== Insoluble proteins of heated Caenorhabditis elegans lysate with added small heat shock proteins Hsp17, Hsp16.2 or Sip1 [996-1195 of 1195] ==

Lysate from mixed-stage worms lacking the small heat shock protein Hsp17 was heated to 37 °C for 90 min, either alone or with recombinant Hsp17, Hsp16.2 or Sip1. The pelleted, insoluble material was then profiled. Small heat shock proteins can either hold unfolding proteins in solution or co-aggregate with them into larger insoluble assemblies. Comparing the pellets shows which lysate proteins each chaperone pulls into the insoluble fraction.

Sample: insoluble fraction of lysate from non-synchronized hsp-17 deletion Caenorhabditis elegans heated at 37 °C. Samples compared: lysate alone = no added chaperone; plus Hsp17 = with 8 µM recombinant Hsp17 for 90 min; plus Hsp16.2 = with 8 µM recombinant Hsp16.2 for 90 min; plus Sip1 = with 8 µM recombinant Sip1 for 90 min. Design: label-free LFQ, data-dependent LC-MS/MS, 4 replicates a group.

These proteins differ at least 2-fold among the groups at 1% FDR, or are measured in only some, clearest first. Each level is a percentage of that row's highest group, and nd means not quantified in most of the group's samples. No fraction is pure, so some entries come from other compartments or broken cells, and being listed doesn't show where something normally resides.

Prion-like-(Q/N-rich)-domain-bearing protein (pqn-27): lysate alone = 64, plus Hsp17 = 72, plus Hsp16.2 = 47, plus Sip1 = 100; 1-phosphatidylinositol 4,5-bisphosphate phosphodiesterase (egl-8): lysate alone = nd, plus Hsp17 = 100, plus Hsp16.2 = nd, plus Sip1 = 49; Mitochondrial Ribosomal Protein, Small (mrps-18b): lysate alone = 53, plus Hsp17 = 100, plus Hsp16.2 = 66, plus Sip1 = 40; Gut esterase 1 (ges-1): lysate alone = nd, plus Hsp17 = 40, plus Hsp16.2 = nd, plus Sip1 = 100; Uncharacterized protein T05G5.5 (T05G5.5): lysate alone = 100, plus Hsp17 = 40, plus Hsp16.2 = 63, plus Sip1 = 48; SWI/SNF chromatin-remodeling accessory subunit 1 (ham-3): lysate alone = 46, plus Hsp17 = 73, plus Hsp16.2 = 100, plus Sip1 = 51; Uncharacterized protein B0495.9 (B0495.9): lysate alone = 100, plus Hsp17 = 38, plus Hsp16.2 = 86, plus Sip1 = 36; Nucleolar protein 6 (nol-6): lysate alone = 61, plus Hsp17 = 49, plus Hsp16.2 = 100, plus Sip1 = 45; Zyxin (zyx-1): lysate alone = 100, plus Hsp17 = 60, plus Hsp16.2 = nd, plus Sip1 = 36; Embryonic developmental protein tofu-6 (tofu-6): lysate alone = 34, plus Hsp17 = 73, plus Hsp16.2 = 37, plus Sip1 = 100; Ack-related non-receptor tyrosine kinase (ark-1): lysate alone = 42, plus Hsp17 = 100, plus Hsp16.2 = 57, plus Sip1 = 90; Haloacid dehalogenase-like hydrolase domain-containing protein 2 (CELE_K08B12.3): lysate alone = nd, plus Hsp17 = 45, plus Hsp16.2 = nd, plus Sip1 = 100; Gut-specific cysteine proteinase (cpr-1): lysate alone = 47, plus Hsp17 = 61, plus Hsp16.2 = 59, plus Sip1 = 100; Non-muscle MYosin (nmy-2): lysate alone = 100, plus Hsp17 = 52, plus Hsp16.2 = 88, plus Sip1 = 49; Oxysterol-binding protein (obr-4): lysate alone = 44, plus Hsp17 = 68, plus Hsp16.2 = 59, plus Sip1 = 100; Uncharacterized protein F37A4.1 (F37A4.1): lysate alone = 100, plus Hsp17 = 56, plus Hsp16.2 = 84, plus Sip1 = 44; Bestrophin homolog 14 (best-14): lysate alone = 79, plus Hsp17 = 39, plus Hsp16.2 = 100, plus Sip1 = 76; ADP-ribosylation factor 6 (arf-6): lysate alone = 100, plus Hsp17 = 41, plus Hsp16.2 = 87, plus Sip1 = 74; MFS domain-containing protein (mct-6): lysate alone = 100, plus Hsp17 = 43, plus Hsp16.2 = 90, plus Sip1 = 46; PID domain-containing protein (dab-1): lysate alone = 44, plus Hsp17 = 100, plus Hsp16.2 = 87, plus Sip1 = 99; Sentrin-specific protease (ulp-1): lysate alone = nd, plus Hsp17 = 53, plus Hsp16.2 = 100, plus Sip1 = 41; Conserved Edge Expressed protein (cee-1): lysate alone = 73, plus Hsp17 = 83, plus Hsp16.2 = 41, plus Sip1 = 100; Ubiquitin carboxyl-terminal hydrolase cyk-3 (cyk-3): lysate alone = 76, plus Hsp17 = 46, plus Hsp16.2 = 54, plus Sip1 = 100; DeHydrogenases, Short chain (CELE_F20G2.2): lysate alone = 48, plus Hsp17 = 100, plus Hsp16.2 = 41, plus Sip1 = 66; Protein MAK10 homolog (natc-1): lysate alone = 42, plus Hsp17 = 91, plus Hsp16.2 = 53, plus Sip1 = 100; SWI/SNF chromatin-remodeling accessory subunit 2 (swsn-2.2): lysate alone = 65, plus Hsp17 = 62, plus Hsp16.2 = 100, plus Sip1 = 48; Chaperonin homolog Hsp-60, mitochondrial (hsp-60): lysate alone = 100, plus Hsp17 = 55, plus Hsp16.2 = 50, plus Sip1 = 55; Pre-mRNA-processing factor 31 (prp-31): lysate alone = 47, plus Hsp17 = 100, plus Hsp16.2 = 91, plus Sip1 = 91; Ubiquitin-fold modifier-conjugating enzyme 1 (ufc-1): lysate alone = 100, plus Hsp17 = 45, plus Hsp16.2 = 85, plus Sip1 = 55.
C2H2-type domain-containing protein (C16A3.4): lysate alone = 55, plus Hsp17 = 73, plus Hsp16.2 = 100, plus Sip1 = 43; DUF7596 domain-containing protein (C01B10.11): lysate alone = 42, plus Hsp17 = 92, plus Hsp16.2 = 73, plus Sip1 = 100; Prion-like-(Q/N-rich)-domain-bearing protein (pqn-24): lysate alone = 100, plus Hsp17 = 41, plus Hsp16.2 = nd, plus Sip1 = 47; Collagen alpha-1(IV) chain (emb-9): lysate alone = 79, plus Hsp17 = 36, plus Hsp16.2 = 100, plus Sip1 = nd; Putative glutaminase 2 (glna-2): lysate alone = nd, plus Hsp17 = 50, plus Hsp16.2 = 42, plus Sip1 = 100; START domain-containing protein (C06H2.2): lysate alone = 100, plus Hsp17 = 40, plus Hsp16.2 = 85, plus Sip1 = 41; WD_REPEATS_REGION domain-containing protein (swan-1): lysate alone = 65, plus Hsp17 = 59, plus Hsp16.2 = 49, plus Sip1 = 100; Cathepsin Z-1 (cpz-1): lysate alone = 62, plus Hsp17 = 49, plus Hsp16.2 = 69, plus Sip1 = 100; Uncharacterized transporter slc-17.2 (C38C10.2): lysate alone = 100, plus Hsp17 = 45, plus Hsp16.2 = 98, plus Sip1 = 50; Homeobox protein dve-1 (dve-1): lysate alone = 100, plus Hsp17 = 53, plus Hsp16.2 = 83, plus Sip1 = 44; Splicing factor 3B subunit 4 (sap-49): lysate alone = 97, plus Hsp17 = 48, plus Hsp16.2 = 100, plus Sip1 = 46; Enoyl-CoA Hydratase (ech-8): lysate alone = 79, plus Hsp17 = 61, plus Hsp16.2 = 100, plus Sip1 = 44; Ras-GEF domain-containing protein (CELE_Y34B4A.4): lysate alone = 100, plus Hsp17 = 50, plus Hsp16.2 = 46, plus Sip1 = 43; DNA replication licensing factor MCM7 (mcm-7): lysate alone = 64, plus Hsp17 = 82, plus Hsp16.2 = 40, plus Sip1 = 100; Aldedh domain-containing protein (alh-11): lysate alone = 40, plus Hsp17 = 56, plus Hsp16.2 = nd, plus Sip1 = 100; Large ribosomal subunit protein mL44 (mrpl-44): lysate alone = 67, plus Hsp17 = 70, plus Hsp16.2 = 100, plus Sip1 = 47; LEM protein 2 (lem-2): lysate alone = 88, plus Hsp17 = 55, plus Hsp16.2 = 100, plus Sip1 = 45; Probable 26S proteasome regulatory subunit 6B (rpt-3): lysate alone = 45, plus Hsp17 = 78, plus Hsp16.2 = 47, plus Sip1 = 100; V-SNARE coiled-coil homology domain-containing protein (snb-2): lysate alone = 100, plus Hsp17 = 43, plus Hsp16.2 = 92, plus Sip1 = 66; 6-phosphofructo-2-kinase/fructose-2,6-bisphosphatase (pfkb-1.2): lysate alone = 58, plus Hsp17 = 63, plus Hsp16.2 = 37, plus Sip1 = 100; Glutamate--cysteine ligase (gcs-1): lysate alone = 64, plus Hsp17 = 92, plus Hsp16.2 = 46, plus Sip1 = 100; Mitochondrial Ribosomal Protein, Small (mrps-28): lysate alone = 100, plus Hsp17 = 36, plus Hsp16.2 = 46, plus Sip1 = 38; Signal transducing adapter molecule 1 (stam-1): lysate alone = 100, plus Hsp17 = 48, plus Hsp16.2 = 65, plus Sip1 = 47; Cysteine and histidine-rich domain-containing protein 1 (chp-1): lysate alone = 51, plus Hsp17 = 68, plus Hsp16.2 = 43, plus Sip1 = 100; SURF6 homolog gldi-11 (gldi-11): lysate alone = nd, plus Hsp17 = 100, plus Hsp16.2 = nd, plus Sip1 = 40; Plasma membrane calcium-transporting ATPase mca-1 (mca-1): lysate alone = 100, plus Hsp17 = 42, plus Hsp16.2 = 95, plus Sip1 = 46; Protein SUP-1 (sup-1): lysate alone = 100, plus Hsp17 = 64, plus Hsp16.2 = 97, plus Sip1 = 40; Dihydroorotate dehydrogenase (quinone), mitochondrial (dhod-1): lysate alone = 100, plus Hsp17 = 43, plus Hsp16.2 = 62, plus Sip1 = 73; WD_REPEATS_REGION domain-containing protein (swd-2.2): lysate alone = nd, plus Hsp17 = 40, plus Hsp16.2 = nd, plus Sip1 = 100.
Tyrosine-protein phosphatase (CELE_Y41D4A.5): lysate alone = 42, plus Hsp17 = nd, plus Hsp16.2 = nd, plus Sip1 = 100; Heavy chain, Unconventional Myosin (hum-1): lysate alone = 72, plus Hsp17 = 45, plus Hsp16.2 = 100, plus Sip1 = 41; BEN domain-containing protein (CELE_F12F6.1): lysate alone = 77, plus Hsp17 = 43, plus Hsp16.2 = 100, plus Sip1 = nd; Probable pre-mRNA-splicing factor ATP-dependent RNA helicase mog-4 (mog-4): lysate alone = 41, plus Hsp17 = 100, plus Hsp16.2 = 50, plus Sip1 = 50; Innexin-8 (inx-8): lysate alone = nd, plus Hsp17 = 60, plus Hsp16.2 = 100, plus Sip1 = 44; Cell death-related nuclease 2 (crn-2): lysate alone = 43, plus Hsp17 = 51, plus Hsp16.2 = nd, plus Sip1 = 100; Small ribosomal subunit protein uS17m (mrps-17): lysate alone = 39, plus Hsp17 = 73, plus Hsp16.2 = 69, plus Sip1 = 100; Calponin-homology (CH) domain-containing protein (cpn-3): lysate alone = 100, plus Hsp17 = 70, plus Hsp16.2 = 85, plus Sip1 = 47; Mitochondrial import receptor subunit TOM20 homolog (tomm-20): lysate alone = 100, plus Hsp17 = 46, plus Hsp16.2 = 78, plus Sip1 = nd; Transcription factor sma-9 (sma-9): lysate alone = 100, plus Hsp17 = 38, plus Hsp16.2 = 87, plus Sip1 = 54; Protein pelota homolog (pelo-1): lysate alone = nd, plus Hsp17 = 44, plus Hsp16.2 = nd, plus Sip1 = 100; Calcium load-activated calcium channel homolog (F22B5.10): lysate alone = 100, plus Hsp17 = 42, plus Hsp16.2 = nd, plus Sip1 = 52; Dauer abnormal formation protein 25 (daf-25): lysate alone = 57, plus Hsp17 = 78, plus Hsp16.2 = 40, plus Sip1 = 100; Annexin (nex-3): lysate alone = nd, plus Hsp17 = 100, plus Hsp16.2 = nd, plus Sip1 = 44; Cytochrome OXidase assembly protein (cox-6b): lysate alone = 37, plus Hsp17 = 62, plus Hsp16.2 = 55, plus Sip1 = 100; Peroxisomal Membrane Protein related (pmp-1): lysate alone = 74, plus Hsp17 = 57, plus Hsp16.2 = 100, plus Sip1 = 38; HEAT repeat-containing protein 1 homolog (toe-1): lysate alone = 43, plus Hsp17 = 75, plus Hsp16.2 = 42, plus Sip1 = 100; PolyA-specific ribonuclease subunit panl-2 (panl-2): lysate alone = nd, plus Hsp17 = 39, plus Hsp16.2 = nd, plus Sip1 = 100; Leucine-rich repeat protein soc-2 (soc-2): lysate alone = 47, plus Hsp17 = 66, plus Hsp16.2 = 52, plus Sip1 = 100; Glutathione S-Transferase (gst-29): lysate alone = nd, plus Hsp17 = 62, plus Hsp16.2 = 41, plus Sip1 = 100; C-type lectin domain-containing protein 88 (clec-88): lysate alone = nd, plus Hsp17 = 57, plus Hsp16.2 = nd, plus Sip1 = 100; Protein sumv-2 (sumv-2): lysate alone = nd, plus Hsp17 = 100, plus Hsp16.2 = nd, plus Sip1 = 38; FERM domain (Protein4.1-ezrin-radixin-moesin) family (frm-5.1): lysate alone = 98, plus Hsp17 = 89, plus Hsp16.2 = 100, plus Sip1 = 41; C.Elegans Chromodomain protein (cec-10): lysate alone = nd, plus Hsp17 = 40, plus Hsp16.2 = 100, plus Sip1 = nd; Serine/threonine-protein phosphatase 2B catalytic subunit (tax-6): lysate alone = 69, plus Hsp17 = 97, plus Hsp16.2 = 42, plus Sip1 = 100; 2-hydroxyacyl-CoA lyase 2 (T26C12.1): lysate alone = 42, plus Hsp17 = 80, plus Hsp16.2 = 56, plus Sip1 = 100; Pre-mRNA-processing factor 39 (CELE_F25B4.5): lysate alone = nd, plus Hsp17 = 47, plus Hsp16.2 = 100, plus Sip1 = 74; Tubulin beta chain (tbb-1): lysate alone = 46, plus Hsp17 = 65, plus Hsp16.2 = 100, plus Sip1 = 77; Amino_oxidase domain-containing protein (CELE_F37C4.6): lysate alone = 47, plus Hsp17 = 68, plus Hsp16.2 = 43, plus Sip1 = 100.
GTP-binding protein Rheb homolog 1 (rheb-1): lysate alone = 100, plus Hsp17 = 76, plus Hsp16.2 = 89, plus Sip1 = 48; Serine--pyruvate aminotransferase (agxt-1): lysate alone = 93, plus Hsp17 = 82, plus Hsp16.2 = 48, plus Sip1 = 100; Phosphatidylinositol transfer protein N-terminal domain-containing protein (CELE_Y54F10AR.1): lysate alone = 54, plus Hsp17 = 70, plus Hsp16.2 = 42, plus Sip1 = 100; Bifunctional L-3-cyanoalanine synthase/cysteine synthase (cysl-2): lysate alone = 49, plus Hsp17 = 76, plus Hsp16.2 = 44, plus Sip1 = 100; Small ribosomal subunit protein uS15m (mrps-15): lysate alone = 51, plus Hsp17 = 80, plus Hsp16.2 = 100, plus Sip1 = 49; Glutathione S-Transferase (gst-39): lysate alone = 100, plus Hsp17 = 90, plus Hsp16.2 = 42, plus Sip1 = 76; ABC transporter ced-7 (ced-7): lysate alone = 100, plus Hsp17 = 49, plus Hsp16.2 = 99, plus Sip1 = 67; 5-aminoimidazole-4-carboxamide ribonucleotide formyltransferase (atic-1): lysate alone = 44, plus Hsp17 = 71, plus Hsp16.2 = 42, plus Sip1 = 100; CCR4-NOT transcription complex subunit 9 (ntl-9): lysate alone = 94, plus Hsp17 = 46, plus Hsp16.2 = 100, plus Sip1 = 80; FUN14 domain-containing protein fndc-1 (fndc-1): lysate alone = nd, plus Hsp17 = 41, plus Hsp16.2 = nd, plus Sip1 = 100; Probable peroxiredoxin prdx-3 (prdx-3): lysate alone = 51, plus Hsp17 = 79, plus Hsp16.2 = 40, plus Sip1 = 100; Probable actin-related protein 2/3 complex subunit 3 (arx-5): lysate alone = 48, plus Hsp17 = 98, plus Hsp16.2 = 74, plus Sip1 = 100; Aldehyde dehydrogenase (alh-5): lysate alone = 65, plus Hsp17 = 70, plus Hsp16.2 = 49, plus Sip1 = 100; CRAL-TRIO domain-containing protein T23G5.2 (T23G5.2): lysate alone = 68, plus Hsp17 = 71, plus Hsp16.2 = 45, plus Sip1 = 100; Rac-like GTPase (mig-2): lysate alone = 46, plus Hsp17 = 78, plus Hsp16.2 = nd, plus Sip1 = 100; 40S ribosomal protein S29 (rps-29): lysate alone = 41, plus Hsp17 = 100, plus Hsp16.2 = 47, plus Sip1 = 40; Putative steroid dehydrogenase 1 (stdh-1): lysate alone = 100, plus Hsp17 = 71, plus Hsp16.2 = 41, plus Sip1 = 65; Systemic RNA interference defective protein 5 (sid-5): lysate alone = 100, plus Hsp17 = 60, plus Hsp16.2 = nd, plus Sip1 = 44; 5-deoxynucleotidase HDDC2 (CELE_F45F2.9): lysate alone = nd, plus Hsp17 = 49, plus Hsp16.2 = nd, plus Sip1 = 100; Tyrosine-protein kinase sid-3 (sid-3): lysate alone = 42, plus Hsp17 = 69, plus Hsp16.2 = nd, plus Sip1 = 100; Regulator of Microtubule Dynamics (rmd-3): lysate alone = 100, plus Hsp17 = 46, plus Hsp16.2 = 82, plus Sip1 = 43; Deoxyribonuclease-2 (nuc-1): lysate alone = 100, plus Hsp17 = 48, plus Hsp16.2 = 96, plus Sip1 = 94; Guanylate kinase (guk-1): lysate alone = 45, plus Hsp17 = 100, plus Hsp16.2 = 47, plus Sip1 = 93; Poly(A) polymerase (pap-1): lysate alone = 100, plus Hsp17 = 46, plus Hsp16.2 = 62, plus Sip1 = 70; Histone-lysine N-methyltransferase set-18 (set-18): lysate alone = nd, plus Hsp17 = 54, plus Hsp16.2 = nd, plus Sip1 = 100; Beta-catenin-like protein hmp-2 (hmp-2): lysate alone = 48, plus Hsp17 = 100, plus Hsp16.2 = 40, plus Sip1 = 87; 3-hydroxyisobutyryl-CoA hydrolase, mitochondrial (hach-1): lysate alone = 47, plus Hsp17 = 69, plus Hsp16.2 = 44, plus Sip1 = 100; Conserved oligomeric Golgi complex subunit 1 (cogc-1): lysate alone = 100, plus Hsp17 = 48, plus Hsp16.2 = 82, plus Sip1 = 46; Suppressor of forked homolog (suf-1): lysate alone = 49, plus Hsp17 = 77, plus Hsp16.2 = 95, plus Sip1 = 100.
Retinoblastoma-binding protein homolog 5 (rbbp-5): lysate alone = nd, plus Hsp17 = 43, plus Hsp16.2 = nd, plus Sip1 = 100; WH1 domain-containing protein (unc-34): lysate alone = nd, plus Hsp17 = 52, plus Hsp16.2 = 100, plus Sip1 = 43; Orotate phosphoribosyltransferase (R12E2.11): lysate alone = 51, plus Hsp17 = 91, plus Hsp16.2 = 43, plus Sip1 = 100; RRM domain-containing protein (pabp-2): lysate alone = nd, plus Hsp17 = 100, plus Hsp16.2 = nd, plus Sip1 = 45; Exportin-T (xpo-3): lysate alone = 43, plus Hsp17 = 63, plus Hsp16.2 = 52, plus Sip1 = 100; FHA domain-containing protein (C49A9.9): lysate alone = 43, plus Hsp17 = 100, plus Hsp16.2 = 88, plus Sip1 = 70; AB hydrolase-1 domain-containing protein (CELE_Y73C8B.3): lysate alone = 54, plus Hsp17 = 73, plus Hsp16.2 = 41, plus Sip1 = 100; Glutaredoxin domain-containing protein (glrx-22): lysate alone = nd, plus Hsp17 = 75, plus Hsp16.2 = 46, plus Sip1 = 100; Threonylcarbamoyladenosine tRNA methylthiotransferase (Y92H12BL.1): lysate alone = 44, plus Hsp17 = 78, plus Hsp16.2 = 42, plus Sip1 = 100; Zwei Ig domain protein zig-1 (zig-1): lysate alone = 100, plus Hsp17 = 53, plus Hsp16.2 = 78, plus Sip1 = 43; CTP synthase (ctps-1): lysate alone = 73, plus Hsp17 = 71, plus Hsp16.2 = 48, plus Sip1 = 100; m7GpppN-mRNA hydrolase dcap-2 (dcap-2): lysate alone = nd, plus Hsp17 = 100, plus Hsp16.2 = 83, plus Sip1 = 45; Uncharacterized integrin beta-like protein C05D9.3 (C05D9.3): lysate alone = 100, plus Hsp17 = 58, plus Hsp16.2 = 78, plus Sip1 = 48; Putative metalloproteinase inhibitor tag-225 (tag-225): lysate alone = 100, plus Hsp17 = nd, plus Hsp16.2 = nd, plus Sip1 = 46; Putative alpha-L-fucosidase (W03G11.3): lysate alone = nd, plus Hsp17 = 40, plus Hsp16.2 = nd, plus Sip1 = 100; Phosphatidylinositol-4,5-bisphosphate 4-phosphatase (CELE_Y71H2AM.2): lysate alone = 100, plus Hsp17 = 50, plus Hsp16.2 = 96, plus Sip1 = 53; GAT domain-containing protein (C07A12.7): lysate alone = 100, plus Hsp17 = 64, plus Hsp16.2 = 48, plus Sip1 = 59; Large ribosomal subunit protein uL6 (rpl-9): lysate alone = 45, plus Hsp17 = 78, plus Hsp16.2 = 100, plus Sip1 = 67; LIM domain family (lim-9): lysate alone = nd, plus Hsp17 = 100, plus Hsp16.2 = nd, plus Sip1 = 44; ACB domain-containing protein (ech-4): lysate alone = 100, plus Hsp17 = 90, plus Hsp16.2 = 47, plus Sip1 = 85; Amidase domain-containing protein (faah-3): lysate alone = 100, plus Hsp17 = 48, plus Hsp16.2 = 78, plus Sip1 = 48; Lipoprotein (CELE_Y43F8A.2): lysate alone = 46, plus Hsp17 = 68, plus Hsp16.2 = 46, plus Sip1 = 100; SaPosin-like Protein family (spp-10): lysate alone = 100, plus Hsp17 = nd, plus Hsp16.2 = 33, plus Sip1 = nd; Ribosomal RNA-processing protein 8 (rrp-8): lysate alone = nd, plus Hsp17 = 47, plus Hsp16.2 = 100, plus Sip1 = nd; General transcription factor IIF subunit 2 (gtf-2f2): lysate alone = nd, plus Hsp17 = 100, plus Hsp16.2 = 42, plus Sip1 = 44; GM2 Activator Protein family member (C34E7.4): lysate alone = 100, plus Hsp17 = nd, plus Hsp16.2 = 80, plus Sip1 = 42; Tetratricopeptide repeat protein 38 (CELE_Y54G11A.4): lysate alone = nd, plus Hsp17 = 53, plus Hsp16.2 = 100, plus Sip1 = 46; LZ_Tnp_IS66 domain-containing protein (CELE_F10C1.9): lysate alone = 88, plus Hsp17 = 100, plus Hsp16.2 = 44, plus Sip1 = 97; Cathepsin L-like (cpl-1): lysate alone = 43, plus Hsp17 = 70, plus Hsp16.2 = 65, plus Sip1 = 100.
Transmembrane protein (CELE_F13E9.11): lysate alone = nd, plus Hsp17 = 49, plus Hsp16.2 = 100, plus Sip1 = 45; Mitochondrial Ribosomal Protein, Large (mrpl-40): lysate alone = nd, plus Hsp17 = 48, plus Hsp16.2 = 100, plus Sip1 = nd; Single-stranded DNA-binding protein, mitochondrial (mtss-1): lysate alone = 100, plus Hsp17 = 57, plus Hsp16.2 = 80, plus Sip1 = 44; Argonaute protein hrde-1 (hrde-1): lysate alone = nd, plus Hsp17 = 49, plus Hsp16.2 = 100, plus Sip1 = 51; Glutamyl-tRNA(Gln) amidotransferase subunit A, mitochondrial (CELE_Y41D4A.6): lysate alone = 100, plus Hsp17 = 46, plus Hsp16.2 = 69, plus Sip1 = 60; Glutamine--fructose-6-phosphate transaminase (isomerizing) (gfat-1): lysate alone = 50, plus Hsp17 = 65, plus Hsp16.2 = 79, plus Sip1 = 100; Nose resistant to fluoxetine protein 5 (nrf-5): lysate alone = nd, plus Hsp17 = 49, plus Hsp16.2 = nd, plus Sip1 = 100; Succinate dehydrogenase [ubiquinone] flavoprotein subunit, mitochondrial (sdha-2): lysate alone = 92, plus Hsp17 = 66, plus Hsp16.2 = 44, plus Sip1 = 100; TransThyretin-Related family domain (ttr-45): lysate alone = 56, plus Hsp17 = 100, plus Hsp16.2 = 61, plus Sip1 = 47; Riboflavin kinase (CELE_R10H10.6): lysate alone = nd, plus Hsp17 = 47, plus Hsp16.2 = nd, plus Sip1 = 100; ATP-dependent RNA helicase glh-1 (glh-1): lysate alone = 91, plus Hsp17 = 82, plus Hsp16.2 = 48, plus Sip1 = 100; ATPase family protein 2 homolog (cdc-48.3): lysate alone = nd, plus Hsp17 = 46, plus Hsp16.2 = 95, plus Sip1 = 100; MARVEL domain-containing protein (sph-1): lysate alone = 63, plus Hsp17 = 44, plus Hsp16.2 = 100, plus Sip1 = 44; S-methyl-5'-thioadenosine phosphorylase (B0228.7): lysate alone = 100, plus Hsp17 = 47, plus Hsp16.2 = nd, plus Sip1 = nd; LRRCT domain-containing protein (lron-7): lysate alone = 50, plus Hsp17 = 85, plus Hsp16.2 = 45, plus Sip1 = 100; Small ribosomal subunit protein bS16m (mrps-16): lysate alone = 100, plus Hsp17 = 46, plus Hsp16.2 = 81, plus Sip1 = 50; CRAL-TRIO domain-containing protein (CELE_F55D12.2): lysate alone = 100, plus Hsp17 = 46, plus Hsp16.2 = 82, plus Sip1 = 49; Nuclear pore complex protein Nup98-Nup96 (npp-10): lysate alone = 46, plus Hsp17 = 74, plus Hsp16.2 = 65, plus Sip1 = 100; Secreted protein (CELE_T12D8.5): lysate alone = 100, plus Hsp17 = 45, plus Hsp16.2 = 95, plus Sip1 = 52; Enolase-phosphatase E1 (F58H1.3): lysate alone = nd, plus Hsp17 = 100, plus Hsp16.2 = nd, plus Sip1 = 61; GDP-L-fucose synthase (ger-1): lysate alone = 47, plus Hsp17 = 96, plus Hsp16.2 = 67, plus Sip1 = 100; Phosphatidylglycerophosphatase and protein-tyrosine phosphatase 1 (CELE_F28C6.8): lysate alone = 54, plus Hsp17 = 66, plus Hsp16.2 = 45, plus Sip1 = 100; 26S protease regulatory subunit 6A (rpt-5): lysate alone = 48, plus Hsp17 = 75, plus Hsp16.2 = 55, plus Sip1 = 100; Ribosomal RNA-processing protein 40 (exos-3): lysate alone = 64, plus Hsp17 = 50, plus Hsp16.2 = 49, plus Sip1 = 100; Mitochondrial Ribosomal Protein, Large (mrpl-20): lysate alone = nd, plus Hsp17 = 77, plus Hsp16.2 = 100, plus Sip1 = 49; CSD_1 domain-containing protein (cey-1): lysate alone = 86, plus Hsp17 = 58, plus Hsp16.2 = 100, plus Sip1 = 49; Abhydrolase_3 domain-containing protein (afmd-2): lysate alone = 64, plus Hsp17 = 78, plus Hsp16.2 = 50, plus Sip1 = 100; UPF0506 domain-containing protein (CELE_F07C3.2): lysate alone = 85, plus Hsp17 = 46, plus Hsp16.2 = 100, plus Sip1 = 52; Uncharacterized protein R102.4 (R102.4): lysate alone = 100, plus Hsp17 = 48, plus Hsp16.2 = nd, plus Sip1 = 66.
ATP-citrate synthase (acly-2): lysate alone = 67, plus Hsp17 = 77, plus Hsp16.2 = 49, plus Sip1 = 100; Glutathione S-Transferase (gst-20): lysate alone = 94, plus Hsp17 = 46, plus Hsp16.2 = 86, plus Sip1 = 100; Glutamyl-tRNA synthetase (ears-2): lysate alone = 100, plus Hsp17 = 49, plus Hsp16.2 = 77, plus Sip1 = nd; B-box type zinc finger protein ncl-1 (ncl-1): lysate alone = 100, plus Hsp17 = 51, plus Hsp16.2 = 85, plus Sip1 = 48; Tyrosine protein-kinase src-1 (src-1): lysate alone = 100, plus Hsp17 = 48, plus Hsp16.2 = 89, plus Sip1 = 73; Protein KTI12 homolog (CELE_Y57G11C.43): lysate alone = 100, plus Hsp17 = 49, plus Hsp16.2 = 73, plus Sip1 = 58; Complex I-B15 (nuo-6): lysate alone = 49, plus Hsp17 = 71, plus Hsp16.2 = 75, plus Sip1 = 100; Complex I-49kD (nduf-2.2): lysate alone = 100, plus Hsp17 = 60, plus Hsp16.2 = nd, plus Sip1 = 50; CN hydrolase domain-containing protein (upb-1): lysate alone = 48, plus Hsp17 = 68, plus Hsp16.2 = 50, plus Sip1 = 100; CID domain-containing protein 1 (cids-1): lysate alone = nd, plus Hsp17 = 49, plus Hsp16.2 = 100, plus Sip1 = 56; Protein arginine N-methyltransferase 5 (prmt-5): lysate alone = nd, plus Hsp17 = 62, plus Hsp16.2 = nd, plus Sip1 = 100; Long chain fatty acid elongase 6 (elo-6): lysate alone = nd, plus Hsp17 = 62, plus Hsp16.2 = nd, plus Sip1 = 100; Cytochrome b (ctb-1): lysate alone = nd, plus Hsp17 = 58, plus Hsp16.2 = nd, plus Sip1 = 100; CHK domain-containing protein (C50F4.1): lysate alone = nd, plus Hsp17 = 70, plus Hsp16.2 = nd, plus Sip1 = 100; PCI domain-containing protein 2 homolog (C27F2.10): lysate alone = nd, plus Hsp17 = 100, plus Hsp16.2 = 68, plus Sip1 = 84; WD_REPEATS_REGION domain-containing protein (prp-4): lysate alone = nd, plus Hsp17 = 78, plus Hsp16.2 = nd, plus Sip1 = 100; BCAS3 WD40 domain-containing protein (CELE_F56C9.10): lysate alone = nd, plus Hsp17 = 80, plus Hsp16.2 = nd, plus Sip1 = 100; M20_dimer domain-containing protein (C44E12.1): lysate alone = nd, plus Hsp17 = 100, plus Hsp16.2 = nd, plus Sip1 = 92; Neuroendocrine convertase 2 (egl-3): lysate alone = nd, plus Hsp17 = 100, plus Hsp16.2 = nd, plus Sip1 = 96; Complex I-B16.6 (C34B2.8): lysate alone = nd, plus Hsp17 = 92, plus Hsp16.2 = 84, plus Sip1 = 100; EF-hand domain-containing protein (CELE_M04F3.4): lysate alone = nd, plus Hsp17 = 100, plus Hsp16.2 = nd, plus Sip1 = 95; Leucine aminopeptidase 1 (lap-1): lysate alone = nd, plus Hsp17 = 100, plus Hsp16.2 = nd, plus Sip1 = 96; Myosin regulatory light chain 1 (mlc-1): lysate alone = nd, plus Hsp17 = 100, plus Hsp16.2 = nd, plus Sip1 = 97; Glycerol-3-phosphate phosphatase (C45E5.1): lysate alone = nd, plus Hsp17 = 100, plus Hsp16.2 = nd, plus Sip1 = 100; Myotactin form B (let-805): lysate alone = nd, plus Hsp17 = nd, plus Hsp16.2 = nd, plus Sip1 = 100; Calexcitin-1 (cex-1): lysate alone = nd, plus Hsp17 = 100, plus Hsp16.2 = nd, plus Sip1 = nd.